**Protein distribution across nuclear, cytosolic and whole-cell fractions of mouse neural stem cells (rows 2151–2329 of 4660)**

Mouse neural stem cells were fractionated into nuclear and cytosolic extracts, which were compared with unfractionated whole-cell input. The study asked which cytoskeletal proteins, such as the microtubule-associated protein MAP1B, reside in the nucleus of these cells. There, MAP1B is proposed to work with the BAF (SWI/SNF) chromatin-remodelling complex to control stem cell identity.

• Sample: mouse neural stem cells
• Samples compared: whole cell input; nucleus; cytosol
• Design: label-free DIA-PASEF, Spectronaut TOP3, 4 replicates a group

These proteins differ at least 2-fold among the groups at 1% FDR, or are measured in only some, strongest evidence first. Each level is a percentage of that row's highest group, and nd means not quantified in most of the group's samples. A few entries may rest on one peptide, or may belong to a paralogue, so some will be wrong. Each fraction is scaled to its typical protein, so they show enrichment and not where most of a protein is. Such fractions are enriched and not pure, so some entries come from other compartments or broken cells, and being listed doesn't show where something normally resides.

• Prdm6, Putative histone-lysine N-methyltransferase PRDM6  whole cell input = 19, nucleus = 100, cytosol = 22
• Wnk3, Serine/threonine-protein kinase WNK3  whole cell input = 82, nucleus = 27, cytosol = 100
• Pak4, Serine/threonine-protein kinase PAK 4  whole cell input = 44, nucleus = 100, cytosol = 28
• Npepl1, Probable aminopeptidase NPEPL1  whole cell input = 69, nucleus = 14, cytosol = 100
• Pcdh19, Protocadherin-19  whole cell input = 45, nucleus = 100, cytosol = 22
• Trerf1, Transcriptional-regulating factor 1  whole cell input = 41, nucleus = 100, cytosol = 22
• Asf1b, Histone chaperone ASF1B  whole cell input = 56, nucleus = 21, cytosol = 100
• Tpm3, Tropomyosin alpha-3 chain  whole cell input = 59, nucleus = 28, cytosol = 100
• Sugp2, SURP and G-patch domain-containing protein 2  whole cell input = 46, nucleus = 100, cytosol = 24
• Scd2, Stearoyl-CoA desaturase 2  whole cell input = 100, nucleus = 59, cytosol = 18
• Trim24, Transcription intermediary factor 1-alpha  whole cell input = 37, nucleus = 100, cytosol = 24
• Erg, Transcriptional regulator ERG  whole cell input = 42, nucleus = 100, cytosol = 16
• Phka2, Phosphorylase b kinase regulatory subunit alpha, liver isoform  whole cell input = 63, nucleus = 18, cytosol = 100
• Setd3, Actin-histidine N-methyltransferase  whole cell input = 67, nucleus = 33, cytosol = 100
• Ube2j2, Ubiquitin-conjugating enzyme E2 J2  whole cell input = 64, nucleus = 100, cytosol = 21
• Cdh17, Cadherin-17  whole cell input = 28, nucleus = 100, cytosol = nd
• Tbk1, Serine/threonine-protein kinase TBK1  whole cell input = 66, nucleus = 29, cytosol = 100
• Tmem131, Transmembrane protein 131  whole cell input = 67, nucleus = 100, cytosol = 23
• Cog6, Conserved oligomeric Golgi complex subunit 6  whole cell input = 72, nucleus = 25, cytosol = 100
• Ssbp1, Single-stranded DNA-binding protein, mitochondrial  whole cell input = 33, nucleus = 100, cytosol = 23
• Trim71, E3 ubiquitin-protein ligase TRIM71  whole cell input = 12, nucleus = 100, cytosol = nd
• Acad11, Acyl-CoA dehydrogenase family member 11  whole cell input = 48, nucleus = 100, cytosol = 24
• Rad23a, UV excision repair protein RAD23 homolog A  whole cell input = 65, nucleus = 14, cytosol = 100
• Morf4l1, Mortality factor 4-like protein 1  whole cell input = 31, nucleus = 100, cytosol = 30
• Bid, BH3-interacting domain death agonist  whole cell input = 47, nucleus = 23, cytosol = 100
• Cryzl1, Quinone oxidoreductase-like protein 1  whole cell input = 55, nucleus = 29, cytosol = 100
• Selenon, Selenoprotein N  whole cell input = 73, nucleus = 100, cytosol = 24
• Orc6, Origin recognition complex subunit 6  whole cell input = 53, nucleus = 100, cytosol = 30
• Cspg4, Chondroitin sulfate proteoglycan 4  whole cell input = 63, nucleus = 100, cytosol = 12
• Parp1, Poly [ADP-ribose] polymerase 1  whole cell input = 28, nucleus = 100, cytosol = 27
• Ccdc22, Coiled-coil domain-containing protein 22  whole cell input = 82, nucleus = 30, cytosol = 100
• Prkra, Interferon-inducible double-stranded RNA-dependent protein kinase activator A  whole cell input = 53, nucleus = 23, cytosol = 100
• Wfs1, Wolframin  whole cell input = 13, nucleus = 26, cytosol = 100
• Asb3, Ankyrin repeat and SOCS box protein 3  whole cell input = 48, nucleus = 25, cytosol = 100
• Cops8, COP9 signalosome complex subunit 8  whole cell input = 55, nucleus = 31, cytosol = 100
• Cept1, Choline/ethanolaminephosphotransferase 1  whole cell input = 62, nucleus = 100, cytosol = 20
• Ugp2, UTP--glucose-1-phosphate uridylyltransferase  whole cell input = 45, nucleus = 22, cytosol = 100
• Bola1, BolA-like protein 1  whole cell input = 37, nucleus = 17, cytosol = 100
• Hnrnph1, Heterogeneous nuclear ribonucleoprotein H  whole cell input = 31, nucleus = 100, cytosol = 31
• Ring1, E3 ubiquitin-protein ligase RING1  whole cell input = 34, nucleus = 100, cytosol = 24
• Arfgap3, ADP-ribosylation factor GTPase-activating protein 3  whole cell input = 100, nucleus = 64, cytosol = 19
• Eftud2, 116 kDa U5 small nuclear ribonucleoprotein component  whole cell input = 28, nucleus = 100, cytosol = 33
• G3bp1, Ras GTPase-activating protein-binding protein 1  whole cell input = 65, nucleus = 27, cytosol = 100
• Pdcl3, Phosducin-like protein 3  whole cell input = 78, nucleus = 31, cytosol = 100
• Dcp1a, mRNA-decapping enzyme 1A  whole cell input = 61, nucleus = 29, cytosol = 100
• Tmx1, Thioredoxin-related transmembrane protein 1  whole cell input = 89, nucleus = 100, cytosol = 17
• Med23, Mediator of RNA polymerase II transcription subunit 23  whole cell input = 41, nucleus = 100, cytosol = 31
• Wdr18, WD repeat-containing protein 18  whole cell input = 40, nucleus = 100, cytosol = 26
• Ampd2, AMP deaminase 2  whole cell input = 72, nucleus = 33, cytosol = 100
• Taf8, Transcription initiation factor TFIID subunit 8  whole cell input = 38, nucleus = 100, cytosol = 28
• Uchl5, Ubiquitin carboxyl-terminal hydrolase isozyme L5  whole cell input = 57, nucleus = 31, cytosol = 100
• Plod3, Multifunctional procollagen lysine hydroxylase and glycosyltransferase LH3  whole cell input = 58, nucleus = 100, cytosol = 25
• Syn1, Synapsin-1  whole cell input = 100, nucleus = 100, cytosol = 27
• Znf148, Zinc finger protein 148  whole cell input = 23, nucleus = 100, cytosol = 14
• B3galnt2, UDP-GalNAc:beta-1,3-N-acetylgalactosaminyltransferase 2  whole cell input = 66, nucleus = 100, cytosol = 17
• Marf1, Meiosis regulator and mRNA stability factor 1  whole cell input = 63, nucleus = 22, cytosol = 100
• Yipf4, Protein YIPF4  whole cell input = 55, nucleus = 100, cytosol = 23
• Dpm1, Dolichol-phosphate mannosyltransferase subunit 1  whole cell input = 84, nucleus = 100, cytosol = 20
• Dhcr7, 7-dehydrocholesterol reductase  whole cell input = 100, nucleus = 66, cytosol = 19
• Cenpe, Centromere-associated protein E  whole cell input = 33, nucleus = 100, cytosol = 29
• Cgnl1, Cingulin-like protein 1  whole cell input = 11, nucleus = 100, cytosol = 17
• Cdc42bpa, Serine/threonine-protein kinase MRCK alpha  whole cell input = 55, nucleus = 29, cytosol = 100
• Tor2a, Torsin-2A  whole cell input = 85, nucleus = 100, cytosol = 28
• Med13l, Mediator of RNA polymerase II transcription subunit 13-like  whole cell input = 48, nucleus = 100, cytosol = 28
• Rps9, Small ribosomal subunit protein uS4  whole cell input = 60, nucleus = 26, cytosol = 100
• Mad1l1, Mitotic spindle assembly checkpoint protein MAD1  whole cell input = 50, nucleus = 100, cytosol = 26
• Cd81, CD81 antigen  whole cell input = 100, nucleus = 22, cytosol = 49
• Snrpe, Small nuclear ribonucleoprotein E  whole cell input = 29, nucleus = 100, cytosol = 33
• Anapc10, Anaphase-promoting complex subunit 10  whole cell input = 39, nucleus = 100, cytosol = 27
• Tnpo2, Transportin-2  whole cell input = 61, nucleus = 30, cytosol = 100
• Nacc1, Nucleus accumbens-associated protein 1  whole cell input = 38, nucleus = 100, cytosol = 28
• Lamc1, Laminin subunit gamma-1  whole cell input = 54, nucleus = 100, cytosol = 28
• Igbp1, Immunoglobulin-binding protein 1  whole cell input = 98, nucleus = 29, cytosol = 100
• U2af1l4, Splicing factor U2AF 26 kDa subunit  whole cell input = 24, nucleus = 100, cytosol = 19
• Znf518b, Zinc finger protein 518B  whole cell input = 59, nucleus = 100, cytosol = 24
• Gga1, ADP-ribosylation factor-binding protein GGA1  whole cell input = 100, nucleus = 27, cytosol = 96
• Sfrp1, Secreted frizzled-related protein 1  whole cell input = 58, nucleus = 28, cytosol = 100
• Nrde2, Nuclear exosome regulator NRDE2  whole cell input = 48, nucleus = 100, cytosol = 25
• Tenm3, Teneurin-3  whole cell input = 55, nucleus = 100, cytosol = 29
• Tmem259, Membralin  whole cell input = 61, nucleus = 100, cytosol = 23
• Ubac1, Ubiquitin-associated domain-containing protein 1  whole cell input = 73, nucleus = 28, cytosol = 100
• Map2k2, Dual specificity mitogen-activated protein kinase kinase 2  whole cell input = 100, nucleus = 25, cytosol = 81
• Mrtfb, Myocardin-related transcription factor B  whole cell input = 88, nucleus = 29, cytosol = 100
• Rps29, Small ribosomal subunit protein uS14  whole cell input = 50, nucleus = 25, cytosol = 100
• Rrp8, Ribosomal RNA-processing protein 8  whole cell input = 50, nucleus = 100, cytosol = 17
• Gspt2, Eukaryotic peptide chain release factor GTP-binding subunit ERF3B  whole cell input = 57, nucleus = 22, cytosol = 100
• Ube2v2, Ubiquitin-conjugating enzyme E2 variant 2  whole cell input = 66, nucleus = 19, cytosol = 100
• Mob3b, MOB kinase activator 3B  whole cell input = 60, nucleus = 24, cytosol = 100
• Magoh, Protein mago nashi homolog  whole cell input = 21, nucleus = 100, cytosol = 27
• Tnpo1, Transportin-1  whole cell input = 68, nucleus = 34, cytosol = 100
• Sox21, Transcription factor SOX-21  whole cell input = 21, nucleus = 100, cytosol = 26
• Nceh1, Neutral cholesterol ester hydrolase 1  whole cell input = 92, nucleus = 100, cytosol = 21
• Igf2bp2, Insulin-like growth factor 2 mRNA-binding protein 2  whole cell input = 52, nucleus = 29, cytosol = 100
• Grik2, Glutamate receptor ionotropic, kainate 2  whole cell input = 31, nucleus = 100, cytosol = 23
• Wnk2, Serine/threonine-protein kinase WNK2  whole cell input = 81, nucleus = 24, cytosol = 100
• Srsf10, Serine/arginine-rich splicing factor 10  whole cell input = 27, nucleus = 100, cytosol = 27
• Gtf3c5, General transcription factor 3C polypeptide 5  whole cell input = 34, nucleus = 100, cytosol = 29
• Hycc1, Hyccin  whole cell input = 45, nucleus = 100, cytosol = 30
• Cnn3, Calponin-3  whole cell input = 100, nucleus = 29, cytosol = 73
• Esyt1, Extended synaptotagmin-1  whole cell input = 72, nucleus = 100, cytosol = 21
• Rbfox3, RNA binding protein fox-1 homolog 3  whole cell input = 24, nucleus = 100, cytosol = 30
• Bub1b, Mitotic checkpoint serine/threonine-protein kinase BUB1 beta  whole cell input = 95, nucleus = 31, cytosol = 100
• Eif4e, Eukaryotic translation initiation factor 4E  whole cell input = 65, nucleus = 29, cytosol = 100
• Eif4g3, Eukaryotic translation initiation factor 4 gamma 3  whole cell input = 82, nucleus = 30, cytosol = 100
• Nop14, Nucleolar protein 14  whole cell input = 27, nucleus = 100, cytosol = 43
• Vps26b, Vacuolar protein sorting-associated protein 26B  whole cell input = 63, nucleus = 32, cytosol = 100
• Suds3, Sin3 histone deacetylase corepressor complex component SDS3  whole cell input = 38, nucleus = 100, cytosol = 27
• Cfap298, Cilia- and flagella-associated protein 298  whole cell input = 71, nucleus = 25, cytosol = 100
• Cks1b, Cyclin-dependent kinases regulatory subunit 1  whole cell input = 42, nucleus = 15, cytosol = 100
• Atf6b, Cyclic AMP-dependent transcription factor ATF-6 beta  whole cell input = 67, nucleus = 100, cytosol = 22
• Znf8, Zinc finger protein 8  whole cell input = 34, nucleus = 100, cytosol = 21
• Neurod6, Neurogenic differentiation factor 6  whole cell input = 38, nucleus = 100, cytosol = 27
• Q8C4P0, Uncharacterized protein KIAA1958 homolog  whole cell input = 22, nucleus = 100, cytosol = 29
• Pias2, E3 SUMO-protein ligase PIAS2  whole cell input = 45, nucleus = 100, cytosol = 27
• Aven, Cell death regulator Aven  whole cell input = 67, nucleus = 28, cytosol = 100
• Ddx49, Probable ATP-dependent RNA helicase DDX49  whole cell input = 39, nucleus = 100, cytosol = 34
• Serpinh1, Serpin H1  whole cell input = 76, nucleus = 100, cytosol = 30
• Mn1, Transcriptional activator MN1  whole cell input = 33, nucleus = 100, cytosol = 31
• Ttc38, Tetratricopeptide repeat protein 38  whole cell input = 45, nucleus = 21, cytosol = 100
• Smyd2, N-lysine methyltransferase SMYD2  whole cell input = 65, nucleus = 27, cytosol = 100
• Znf428, Zinc finger protein 428  whole cell input = 44, nucleus = 23, cytosol = 100
• Chpf, Chondroitin sulfate synthase 2  whole cell input = 20, nucleus = 100, cytosol = nd
• Nr2c1, Nuclear receptor subfamily 2 group C member 1  whole cell input = 38, nucleus = 100, cytosol = 24
• Mpdu1, Mannose-P-dolichol utilization defect 1 protein  whole cell input = 100, nucleus = 80, cytosol = 16
• Desi2, Deubiquitinase DESI2  whole cell input = 55, nucleus = 100, cytosol = 23
• Selenot, Thioredoxin reductase-like selenoprotein T  whole cell input = 80, nucleus = 100, cytosol = 21
• Fez1, Fasciculation and elongation protein zeta-1  whole cell input = 100, nucleus = 29, cytosol = 82
• Aip, AH receptor-interacting protein  whole cell input = 82, nucleus = 34, cytosol = 100
• Pdcd2l, Programmed cell death protein 2-like  whole cell input = 74, nucleus = 24, cytosol = 100
• Sptb, Spectrin beta chain, erythrocytic  whole cell input = 46, nucleus = 100, cytosol = 9
• Ccz1, Vacuolar fusion protein CCZ1 homolog  whole cell input = 77, nucleus = 30, cytosol = 100
• Rnaseh2c, Ribonuclease H2 subunit C  whole cell input = 53, nucleus = 21, cytosol = 100
• Tuba1c, Tubulin alpha-1C chain  whole cell input = 62, nucleus = 23, cytosol = 100
• Gemin8, Gem-associated protein 8  whole cell input = 57, nucleus = 28, cytosol = 100
• Hadha, Trifunctional enzyme subunit alpha, mitochondrial  whole cell input = 49, nucleus = 100, cytosol = 25
• Kmt2e, Inactive histone-lysine N-methyltransferase 2E  whole cell input = 31, nucleus = 100, cytosol = 22
• Sap30l, Histone deacetylase complex subunit SAP30L  whole cell input = 21, nucleus = 100, cytosol = 24
• Nhlrc2, NHL repeat-containing protein 2  whole cell input = 51, nucleus = 22, cytosol = 100
• Atf2, Cyclic AMP-dependent transcription factor ATF-2  whole cell input = 43, nucleus = 100, cytosol = 28
• Extl3, Exostosin-like 3  whole cell input = 70, nucleus = 100, cytosol = 27
• D3Ertd751e, UPF0462 protein C4orf33 homolog  whole cell input = 45, nucleus = 13, cytosol = 100
• Foxj3, Forkhead box protein J3  whole cell input = 50, nucleus = 100, cytosol = 30
• Surf6, Surfeit locus protein 6  whole cell input = 50, nucleus = 100, cytosol = 22
• Maged1, Melanoma-associated antigen D1  whole cell input = 81, nucleus = 34, cytosol = 100
• Arpc5, Actin-related protein 2/3 complex subunit 5  whole cell input = 56, nucleus = 31, cytosol = 100
• Paics, Bifunctional phosphoribosylaminoimidazole carboxylase/phosphoribosylaminoimidazole succinocarboxamide synthetase  whole cell input = 100, nucleus = 28, cytosol = 92
• Gli3, Transcriptional activator GLI3  whole cell input = 47, nucleus = 100, cytosol = 30
• Wdr6, tRNA (34-2'-O)-methyltransferase regulator WDR6  whole cell input = 53, nucleus = 31, cytosol = 100
• Ints8, Integrator complex subunit 8  whole cell input = 35, nucleus = 100, cytosol = 20
• Zer1, Protein zer-1 homolog  whole cell input = 60, nucleus = 31, cytosol = 100
• Mex3b, RNA-binding protein MEX3B  whole cell input = 73, nucleus = 32, cytosol = 100
• Mex3c, RNA-binding E3 ubiquitin-protein ligase MEX3C  whole cell input = 68, nucleus = 28, cytosol = 100
• Strn4, Striatin-4  whole cell input = 74, nucleus = 31, cytosol = 100
• Rrp36, Ribosomal RNA processing protein 36 homolog  whole cell input = 30, nucleus = 100, cytosol = 28
• Cbx1, Chromobox protein homolog 1  whole cell input = 22, nucleus = 100, cytosol = 40
• Eif5, Eukaryotic translation initiation factor 5  whole cell input = 55, nucleus = 27, cytosol = 100
• Myh10, Myosin-10  whole cell input = 41, nucleus = 23, cytosol = 100
• Bcap29, B-cell receptor-associated protein 29  whole cell input = 65, nucleus = 100, cytosol = 29
• Anxa6, Annexin A6  whole cell input = 62, nucleus = 18, cytosol = 100
• Atm, Serine-protein kinase ATM  whole cell input = 41, nucleus = 100, cytosol = 31
• Pa2g4, Proliferation-associated protein 2G4  whole cell input = 55, nucleus = 30, cytosol = 100
• Ints6, Integrator complex subunit 6  whole cell input = 39, nucleus = 100, cytosol = 22
• Elovl4, Very long chain fatty acid elongase 4  whole cell input = 21, nucleus = 100, cytosol = 15
• Pitpnc1, Cytoplasmic phosphatidylinositol transfer protein 1  whole cell input = 99, nucleus = 27, cytosol = 100
• Ostf1, Osteoclast-stimulating factor 1  whole cell input = 63, nucleus = 22, cytosol = 100
• Dis3l, DIS3-like exonuclease 1  whole cell input = 69, nucleus = 24, cytosol = 100
• Ybx3, Y-box-binding protein 3  whole cell input = 53, nucleus = 27, cytosol = 100
• Hnrnpdl, Heterogeneous nuclear ribonucleoprotein D-like  whole cell input = 29, nucleus = 100, cytosol = 29
• Otud4, OTU domain-containing protein 4  whole cell input = 59, nucleus = 33, cytosol = 100
• Slc1a3, Excitatory amino acid transporter 1  whole cell input = 60, nucleus = 100, cytosol = 27
• Cadm1, Cell adhesion molecule 1  whole cell input = 39, nucleus = 100, cytosol = 23
• Cdyl, Chromodomain Y-like protein  whole cell input = 25, nucleus = 100, cytosol = 64
• Edc3, Enhancer of mRNA-decapping protein 3  whole cell input = 65, nucleus = 31, cytosol = 100
• Rbx1, E3 ubiquitin-protein ligase RBX1  whole cell input = 61, nucleus = 32, cytosol = 100
• Sub1, Activated RNA polymerase II transcriptional coactivator p15  whole cell input = 62, nucleus = 27, cytosol = 100
• Rabep2, Rab GTPase-binding effector protein 2  whole cell input = 65, nucleus = 30, cytosol = 100
• Ankrd10, Ankyrin repeat domain-containing protein 10  whole cell input = 75, nucleus = 22, cytosol = 100
• Hsd17b4, Peroxisomal multifunctional enzyme type 2  whole cell input = 59, nucleus = 100, cytosol = 27
• Gins4, DNA replication complex GINS protein SLD5  whole cell input = 49, nucleus = 25, cytosol = 100